## Serum metabolites of mice given acute or chronic carbon tetrachloride, targeted negative-ion LC-MS/MS

Carbon tetrachloride (CCl4) is a classic liver toxin. Liver cytochrome P450 2E1 converts it into a reactive radical that damages hepatocytes, and repeated dosing leads to chronic injury and fibrosis. Chronic groups received 1%, 5% or 10% CCl4 in olive oil by intraperitoneal injection three times a week for twelve injections. Acute groups received olive oil for the first eleven injections and a single 1% or 5% CCl4 dose at the twelfth, controls received olive oil only, and serum was taken 24 hours after the last injection.

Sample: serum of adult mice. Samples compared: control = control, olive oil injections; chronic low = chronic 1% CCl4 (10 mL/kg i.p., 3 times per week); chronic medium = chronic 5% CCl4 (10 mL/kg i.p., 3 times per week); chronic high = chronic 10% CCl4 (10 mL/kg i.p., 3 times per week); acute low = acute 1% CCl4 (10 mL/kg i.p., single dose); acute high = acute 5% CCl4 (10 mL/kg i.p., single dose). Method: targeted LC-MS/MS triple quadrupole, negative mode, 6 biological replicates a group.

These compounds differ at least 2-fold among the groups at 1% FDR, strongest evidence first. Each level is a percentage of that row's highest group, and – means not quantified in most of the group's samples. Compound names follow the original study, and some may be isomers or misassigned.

| molecule | control | chronic low | chronic medium | chronic high | acute low | acute high |
| --- | --- | --- | --- | --- | --- | --- |
| 3-Hydroxyphenylpropionic acid | 67 | 40 | 40 | 38 | 100 | 81 |
| p-Coumaric acid | 15 | 31 | 79 | 100 | 21 | 15 |
| Taurochenodeoxycholic acid | 12 | 24 | 40 | 29 | 100 | 83 |
| Taurodeoxycholic acid | 12 | 24 | 40 | 28 | 100 | 83 |
| Allantoin | 39 | 42 | 55 | 80 | 100 | 96 |
| Docosahexaenoic acid | 84 | 43 | 39 | 35 | 100 | 75 |
| Deoxycholic acid | 22 | 73 | 100 | 18 | 57 | 28 |
| 2-Oxoglutaric acid | 28 | 64 | 69 | 100 | 51 | 48 |
| Fructose | 45 | 86 | 70 | 100 | 63 | 89 |

Allantoin, an oxidation product of uric acid, rises with chronic dose and is highest after a single acute dose, fitting disturbed purine metabolism in acute injury. Taurine-conjugated bile acids are also highest in acute injury, as expected when damaged liver fails to clear bile acids. Taurochenodeoxycholic and taurodeoxycholic acid track each other almost exactly, so the assay may not fully separate these isomers and their individual values should be read with caution.